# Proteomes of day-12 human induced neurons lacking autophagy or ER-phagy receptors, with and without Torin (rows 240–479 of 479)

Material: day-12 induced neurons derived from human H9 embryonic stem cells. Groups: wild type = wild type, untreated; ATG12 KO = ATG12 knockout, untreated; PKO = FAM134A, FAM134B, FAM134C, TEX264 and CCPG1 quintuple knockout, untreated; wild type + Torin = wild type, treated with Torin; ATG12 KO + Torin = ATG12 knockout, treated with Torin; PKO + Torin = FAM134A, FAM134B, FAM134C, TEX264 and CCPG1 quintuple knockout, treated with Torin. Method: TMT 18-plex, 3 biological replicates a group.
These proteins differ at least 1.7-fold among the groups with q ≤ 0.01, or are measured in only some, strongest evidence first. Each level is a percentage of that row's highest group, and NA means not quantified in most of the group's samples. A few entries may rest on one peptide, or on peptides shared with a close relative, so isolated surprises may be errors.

Gene name,Protein name,wild type,ATG12 KO,PKO,wild type + Torin,ATG12 KO + Torin,PKO + Torin
VCP,Transitional endoplasmic reticulum ATPase,57,100,96,56,64,79
H4C1,Histone H4,49,60,82,77,76,100
NCEH1,Neutral cholesterol ester hydrolase 1,53,71,64,69,100,91
ZFHX3,Zinc finger homeobox protein 3,53,100,81,52,53,51
DCHS1,Protocadherin-16,72,100,73,49,59,55
TOP2A,DNA topoisomerase 2-alpha,54,74,86,63,87,100
AK4,"Adenylate kinase 4, mitochondrial",53,69,68,67,95,100
RELL1,RELT-like protein 1,48,100,91,57,68,99
MT-CO2,Cytochrome c oxidase subunit 2,50,54,54,80,100,90
COX5A,"Cytochrome c oxidase subunit 5A, mitochondrial",96,43,53,100,52,54
EPHX1,Epoxide hydrolase 1,53,70,63,70,100,89
MRPS25,Small ribosomal subunit protein mS25,53,100,81,65,67,84
DSTN,Destrin,51,100,92,60,59,93
SIGMAR1,Sigma non-opioid intracellular receptor 1,48,63,60,63,100,85
STT3A,Dolichyl-diphosphooligosaccharide--protein glycosyltransferase subunit STT3A,49,56,51,69,100,72
HSD17B12,Very-long-chain 3-oxoacyl-CoA reductase,51,60,45,64,100,62
SHROOM2,Protein Shroom2,65,53,88,63,59,100
TCEAL5,Transcription elongation factor A protein-like 5,91,48,69,100,58,57
RFTN1,Raftlin,56,87,75,67,100,84
DHCR24,Delta(24)-sterol reductase,52,81,57,50,100,66
HM13,Signal peptide peptidase,53,60,62,63,100,86
TIMM8B,Mitochondrial import inner membrane translocase subunit Tim8 B,82,45,74,100,38,39
LAMB2,Laminin subunit beta-2,45,80,100,56,78,82
FADS1,Acyl-CoA (8-3)-desaturase,56,100,79,52,77,68
HACD3,Very-long-chain (3R)-3-hydroxyacyl-CoA dehydratase 3,47,63,51,60,100,71
SNX7,Sorting nexin-7,50,100,51,59,79,58
HDGF,Hepatoma-derived growth factor,100,53,80,100,65,69
TMEM165,Putative divalent cation/proton antiporter TMEM165,82,100,92,45,75,51
MCTS1,Malignant T-cell-amplified sequence 1,52,100,72,55,56,60
BASP1,Brain acid soluble protein 1,87,53,55,100,56,36
ATP2A2,Sarcoplasmic/endoplasmic reticulum calcium ATPase 2,54,81,72,71,100,99
ABCB6,ATP-binding cassette sub-family B member 6,52,80,57,74,100,82
PDCD4,Programmed cell death protein 4,76,53,69,100,85,92
ULK2,Serine/threonine-protein kinase ULK2,97,54,78,100,66,86
IRAK4,Interleukin-1 receptor-associated kinase 4,97,86,62,91,100,55
SMAP,Small acidic protein,100,56,76,89,52,60
GNPDA1,Glucosamine-6-phosphate deaminase 1,71,100,51,77,82,54
SLC25A13,"Electrogenic aspartate/glutamate antiporter SLC25A13, mitochondrial",50,66,56,80,100,81
POMK,Protein O-mannose kinase,52,100,65,65,77,72
CENPF,Centromere protein F,55,77,79,76,89,100
MRPL50,Large ribosomal subunit protein mL50,56,49,59,88,100,77
TMEM164,Transmembrane protein 164,48,68,55,60,100,84
CDH13,Cadherin-13,55,99,71,56,100,82
SNU13,NHP2-like protein 1,55,90,100,56,62,98
ZNF423,Zinc finger protein 423,100,82,96,78,50,75
CLPTM1L,Lipid scramblase CLPTM1L,53,68,58,65,100,75
CADM3,Cell adhesion molecule 3,100,67,79,64,50,60
ITGA5,Integrin alpha-5,52,97,66,72,100,90
TXLNA,Alpha-taxilin,100,73,83,54,55,51
SFXN2,Sideroflexin-2,52,77,77,73,71,100
INTS12,Integrator complex subunit 12,100,86,92,61,40,71
TIMM10,Mitochondrial import inner membrane translocase subunit Tim10,66,40,75,100,81,61
WDR45,WD repeat domain phosphoinositide-interacting protein 4,64,100,62,62,97,57
OTULIN,Ubiquitin thioesterase otulin,50,100,61,62,62,72
BCL9,B-cell CLL/lymphoma 9 protein,97,57,76,100,57,63
DPY19L1,Protein C-mannosyl-transferase DPY19L1,53,77,60,70,100,85
NDUFB3,NADH dehydrogenase [ubiquinone] 1 beta subcomplex subunit 3,49,84,58,100,95,93
ABAT,"4-aminobutyrate aminotransferase, mitochondrial",62,100,81,57,69,88
ATAD1,Outer mitochondrial transmembrane helix translocase,55,100,80,80,90,100
PARL,"Presenilin-associated rhomboid-like protein, mitochondrial",51,65,60,76,100,87
RGS20,Regulator of G-protein signaling 20,85,56,64,100,65,78
MTCH2,Mitochondrial carrier homolog 2,50,56,51,68,100,73
NEUROG2,Neurogenin-2,63,93,100,54,61,78
GNG2,Guanine nucleotide-binding protein G(I)/G(S)/G(O) subunit gamma-2,70,68,100,36,43,56
ALG1,Chitobiosyldiphosphodolichol beta-mannosyltransferase,55,82,71,70,100,86
FABP3,"Fatty acid-binding protein, heart",100,99,61,71,79,54
GPX7,Glutathione peroxidase 7,64,94,95,54,100,96
NUP210,Nuclear pore membrane glycoprotein 210,56,64,64,91,100,97
OAT,"Ornithine aminotransferase, mitochondrial",52,100,95,55,60,71
P3H3,Prolyl 3-hydroxylase 3,51,60,84,64,68,100
CLTA,Clathrin light chain A,100,71,73,93,78,54
MARK1,Serine/threonine-protein kinase MARK1,75,100,52,84,78,67
REEP1,Receptor expression-enhancing protein 1,90,94,54,79,100,54
SUN2,SUN domain-containing protein 2,57,56,67,80,72,100
FBXW11,F-box/WD repeat-containing protein 11,56,100,48,56,61,51
GLCCI1,Glucocorticoid-induced transcript 1 protein,56,100,99,53,62,79
DDX4,Probable ATP-dependent RNA helicase DDX4,66,90,100,56,62,72
RPL35A,Large ribosomal subunit protein eL33,72,100,68,52,52,61
RSL1D1,Ribosomal L1 domain-containing protein 1,56,100,100,56,64,90
ATP2B1,Plasma membrane calcium-transporting ATPase 1,54,100,80,64,72,87
MAP6,Microtubule-associated protein 6,94,57,64,100,57,63
DERL2,Derlin-2,53,78,64,52,100,83
PIGA,Phosphatidylinositol N-acetylglucosaminyltransferase subunit A,52,75,60,76,100,85
PCLAF,PCNA-associated factor,63,71,100,51,57,67
ENGASE,Cytosolic endo-beta-N-acetylglucosaminidase,94,54,63,100,66,69
LSM5,U6 snRNA-associated Sm-like protein LSm5,96,55,72,100,51,59
TMX2,Thioredoxin-related transmembrane protein 2,57,84,76,64,100,88
M6PR,Cation-dependent mannose-6-phosphate receptor,54,100,75,55,86,69
BCL9L,B-cell CLL/lymphoma 9-like protein,98,57,75,100,66,66
ANP32A,Acidic leucine-rich nuclear phosphoprotein 32 family member A,99,55,76,100,64,73
MKI67,Proliferation marker protein Ki-67,56,59,74,73,92,100
DYSF,Dysferlin,54,100,68,67,83,75
HEBP2,Heme-binding protein 2,100,52,65,69,61,45
FZD1,Frizzled-1,54,68,65,76,100,86
AGPAT5,1-acyl-sn-glycerol-3-phosphate acyltransferase epsilon,52,68,56,85,100,82
VDAC1,Non-selective voltage-gated ion channel VDAC1,53,85,76,70,82,100
PALM,Paralemmin-1,90,55,62,100,56,57
AGK,"Acylglycerol kinase, mitochondrial",53,82,70,74,79,100
YWHAQ,14-3-3 protein theta,99,92,100,49,57,59
MRPL18,Large ribosomal subunit protein uL18m,45,100,77,58,56,65
PRMT1,Protein arginine N-methyltransferase 1,82,100,86,55,55,63
XPOT,Exportin-T,52,54,47,96,100,65
SOX5,Transcription factor SOX-5,100,55,86,90,61,73
ARPC4,Actin-related protein 2/3 complex subunit 4,79,100,48,81,94,63
FLAD1,FAD synthase,61,65,54,76,100,67
TUSC3,Dolichyl-diphosphooligosaccharide--protein glycosyltransferase subunit TUSC3,55,63,58,65,100,73
IGFBP2,Insulin-like growth factor-binding protein 2,61,91,100,50,58,75
TM9SF3,Transmembrane 9 superfamily member 3,54,94,63,67,100,77
TMX3,Protein disulfide-isomerase TMX3,57,75,70,70,100,95
CYC1,"Cytochrome c1, heme protein, mitochondrial",52,77,75,82,81,100
NEDD8-MDP1,E9PL57_HUMAN Protein NEDD8-MDP1,100,53,66,96,58,50
TMEM167A,Protein kish-A,54,78,46,56,100,90
MFN1,Mitofusin-1,57,100,81,61,68,80
MAP1LC3B2,Microtubule-associated protein 1 light chain 3 beta 2,74,88,60,72,100,57
YIF1A,Protein YIF1A,47,77,66,56,100,76
SPRYD4,SPRY domain-containing protein 4,48,100,69,68,73,88
NUCB1,Nucleobindin-1,100,51,72,81,70,56
NSDHL,"Sterol-4-alpha-carboxylate 3-dehydrogenase, decarboxylating",57,100,76,58,81,74
RBPJ,Recombining binding protein suppressor of hairless,72,100,50,76,70,61
ABCD1,ATP-binding cassette sub-family D member 1,62,94,57,61,100,58
CTSA,Lysosomal protective protein,56,100,46,59,67,56
DHCR7,7-dehydrocholesterol reductase,60,84,65,55,100,68
NUSAP1,Nucleolar and spindle-associated protein 1,51,62,74,53,100,87
CAPZA2,F-actin-capping protein subunit alpha-2,64,100,85,59,55,64
SMN1,Survival motor neuron protein,100,85,98,62,54,67
ZNF646,Zinc finger protein 646,57,62,66,88,100,94
NDUFS6,"NADH dehydrogenase [ubiquinone] iron-sulfur protein 6, mitochondrial",43,100,81,41,55,75
MANF,Mesencephalic astrocyte-derived neurotrophic factor,62,100,97,58,73,88
RPLP2,Large ribosomal subunit protein P2,100,66,70,80,66,55
GLUD1,"Glutamate dehydrogenase 1, mitochondrial",56,100,90,58,61,73
IGFBPL1,Insulin-like growth factor-binding protein-like 1,68,76,100,58,50,75
CIAO2B,Cytosolic iron-sulfur assembly component 2B,90,50,74,83,100,69
TOMM40,Mitochondrial import receptor subunit TOM40 homolog,55,77,70,76,100,95
RPL14,Large ribosomal subunit protein eL14,62,100,75,57,78,69
NOP10,H/ACA ribonucleoprotein complex subunit 3,56,86,100,61,61,83
FIGNL2,Fidgetin-like protein 2,87,56,76,100,68,93
KIF22,Kinesin-like protein KIF22,58,76,91,58,90,100
CYB5R3,NADH-cytochrome b5 reductase 3,55,77,68,59,100,69
HSPB1,Heat shock protein beta-1,96,100,65,78,92,56
TIMM21,Mitochondrial import inner membrane translocase subunit Tim21,52,73,68,82,100,95
SEMA7A,Semaphorin-7A,56,100,80,71,92,78
RPS20,Small ribosomal subunit protein uS10,56,100,91,59,62,83
CD99L2,CD99 antigen-like protein 2,78,47,76,100,70,81
HMGB3,High mobility group protein B3,69,67,100,79,52,83
SSR1,Translocon-associated protein subunit alpha,57,72,72,75,100,94
BSCL2,Seipin,39,47,48,60,100,63
SEC13,Protein SEC13 homolog,53,100,91,68,69,78
POLR2M,"DNA-directed RNA polymerase II subunit GRINL1A, isoforms 4/5",100,70,71,94,54,60
TOP1,DNA topoisomerase 1,55,82,92,70,66,100
STMN1,Stathmin,100,48,70,92,69,48
LIMK1,LIM domain kinase 1,69,100,55,72,76,54
MOSPD2,Motile sperm domain-containing protein 2,57,88,68,76,100,92
SRSF2,Serine/arginine-rich splicing factor 2,99,71,87,100,57,74
ATPAF2,ATP synthase mitochondrial F1 complex assembly factor 2,59,100,44,71,71,60
ALDH1A1,Aldehyde dehydrogenase 1A1,35,68,100,40,51,65
RNF114,E3 ubiquitin-protein ligase RNF114,56,95,100,57,69,81
SAMM50,Sorting and assembly machinery component 50 homolog,55,70,65,84,100,89
ELOB,Elongin-B,100,64,75,57,58,48
GNG3,Guanine nucleotide-binding protein G(I)/G(S)/G(O) subunit gamma-3,100,71,74,65,50,57
CHAF1B,Chromatin assembly factor 1 subunit B,58,77,82,68,87,100
TMEM68,DGAT1/2-independent enzyme synthesizing storage lipids,57,79,62,67,100,81
RPUSD2,Pseudouridylate synthase RPUSD2,83,57,74,100,78,73
PIN1,Peptidyl-prolyl cis-trans isomerase NIMA-interacting 1,75,74,100,44,47,56
POLA2,DNA polymerase alpha subunit B,55,85,100,62,58,86
PCNP,PEST proteolytic signal-containing nuclear protein,100,65,82,79,57,63
PACC1,Proton-activated chloride channel,57,100,97,62,68,88
EMC8,ER membrane protein complex subunit 8,56,100,97,71,88,93
CRIP2,Cysteine-rich protein 2,56,100,87,56,48,62
TLE5,TLE family member 5,54,64,63,98,85,100
SYVN1,E3 ubiquitin-protein ligase synoviolin,52,73,71,71,100,85
WDR12,Ribosome biogenesis protein WDR12,57,100,81,72,60,80
NOC3L,Nucleolar complex protein 3 homolog,56,58,57,100,97,74
FAM3C,Protein FAM3C,57,100,63,64,100,69
PAAF1,Proteasomal ATPase-associated factor 1,71,97,100,54,67,82
RALA,Ras-related protein Ral-A,100,71,96,43,49,53
CTCF,Transcriptional repressor CTCF,55,77,85,64,70,100
SLC29A1,Equilibrative nucleoside transporter 1,57,81,66,75,100,81
PGAP1,GPI inositol-deacylase,56,71,69,77,100,86
AKR1B1,Aldo-keto reductase family 1 member B1,56,100,81,62,57,62
TOMM40L,Mitochondrial import receptor subunit TOM40B,55,75,68,83,100,90
L2HGDH,"L-2-hydroxyglutarate dehydrogenase, mitochondrial",58,100,77,53,70,65
GSTM2,Glutathione S-transferase Mu 2,67,80,52,84,100,68
KIF23,Kinesin-like protein KIF23,57,76,90,80,77,100
HMGB2,High mobility group protein B2,100,56,92,95,63,76
UFD1,Ubiquitin recognition factor in ER-associated degradation protein 1,100,94,97,55,55,60
RBBP4,Histone-binding protein RBBP4,57,87,87,79,78,100
ZNF207,BUB3-interacting and GLEBS motif-containing protein ZNF207,77,86,100,73,55,80
NADK2,"NAD kinase 2, mitochondrial",51,100,75,71,69,73
PSMB5,Proteasome subunit beta type-5,68,100,70,64,58,55
PIK3R3,Phosphatidylinositol 3-kinase regulatory subunit gamma,69,100,67,58,60,69
NDRG1,Protein NDRG1,100,97,96,50,58,62
RPF2,Ribosome production factor 2 homolog,57,89,79,91,79,100
MGST2,Microsomal glutathione S-transferase 2,51,70,76,70,100,78
CHPF2,Chondroitin sulfate glucuronyltransferase,70,86,80,55,100,80
CAPN1,Calpain-1 catalytic subunit,65,80,52,87,100,68
PXDN,Peroxidasin homolog,54,82,100,61,77,78
ATP6AP1,V-type proton ATPase subunit S1,54,100,78,69,85,84
H2BC20P,Putative histone H2B type 2-C,91,59,100,45,50,57
SPARC,SPARC,64,100,90,57,71,79
RAB6A,Ras-related protein Rab-6A,73,94,54,85,100,65
CD151,CD151 antigen,53,100,77,66,68,76
PAK5,Serine/threonine-protein kinase PAK 5,100,67,69,71,52,62
NIP7,60S ribosome subunit biogenesis protein NIP7 homolog,63,100,56,67,68,67
ATR,Serine/threonine-protein kinase ATR,58,55,64,100,76,72
PCYOX1,Prenylcysteine oxidase 1,72,78,58,92,100,87
CCNA2,Cyclin-A2,62,79,100,56,57,69
GYG1,Glycogenin-1,62,60,57,71,100,56
CALM1,CALM_HUMAN Calmodulin,100,61,48,97,52,52
S100A11,Protein S100-A11,100,61,78,91,67,56
MRPS6,Small ribosomal subunit protein bS6m,61,98,95,55,65,100
LAMP1,Lysosome-associated membrane glycoprotein 1,57,69,58,73,100,86
RPS19,Small ribosomal subunit protein eS19,86,82,100,58,61,61
MGST3,"Glutathione S-transferase 3, mitochondrial",57,69,60,79,100,78
ANKRD17,Ankyrin repeat domain-containing protein 17,100,81,97,56,69,68
WDR48,WD repeat-containing protein 48,56,100,62,60,59,52
FAR1,Fatty acyl-CoA reductase 1,58,75,56,65,100,66
GAP43,Neuromodulin,100,70,75,85,64,55
OTUB1,Ubiquitin thioesterase OTUB1,84,90,54,100,90,63
TMED2,Transmembrane emp24 domain-containing protein 2,53,76,68,85,100,98
PPIP5K1,Inositol hexakisphosphate and diphosphoinositol-pentakisphosphate kinase 1,91,100,93,56,66,64
GPKOW,G-patch domain and KOW motifs-containing protein,100,73,94,64,56,64
POMGNT2,"Protein O-linked-mannose beta-1,4-N-acetylglucosaminyltransferase 2",53,84,72,69,100,88
TCP11L1,T-complex protein 11-like protein 1,66,76,56,84,100,69
CHCHD4,Mitochondrial intermembrane space import and assembly protein 40,55,100,56,95,83,60
CNST,Consortin,58,77,60,80,100,72
ALDOB,Fructose-bisphosphate aldolase B,46,87,100,63,69,89
PNKP,Bifunctional polynucleotide phosphatase/kinase,100,82,100,62,56,70
TMEM70,"Transmembrane protein 70, mitochondrial",63,74,57,95,100,82
RDH13,Retinol dehydrogenase 13,57,100,76,75,77,76
SMARCB1,SWI/SNF-related matrix-associated actin-dependent regulator of chromatin subfamily B member 1,97,77,100,57,63,64
FKBP2,Peptidyl-prolyl cis-trans isomerase FKBP2,72,51,64,48,100,55
COX7A2,"Cytochrome c oxidase subunit 7A2, mitochondrial",67,52,64,100,95,81
HMGN2,Non-histone chromosomal protein HMG-17,53,64,59,100,84,77
SLC35C1,GDP-fucose transporter 1,57,78,59,71,100,71
PSAP,Prosaposin,100,63,67,93,58,57
UBE2G1,Ubiquitin-conjugating enzyme E2 G1,98,66,72,70,100,57
MRPL10,Large ribosomal subunit protein uL10m,87,100,97,54,62,77
ABCA5,Cholesterol transporter ABCA5,87,100,94,55,76,80
PGM2L1,"Glucose 1,6-bisphosphate synthase",71,83,53,100,82,70
SF3B5,Splicing factor 3B subunit 5,71,62,100,78,55,66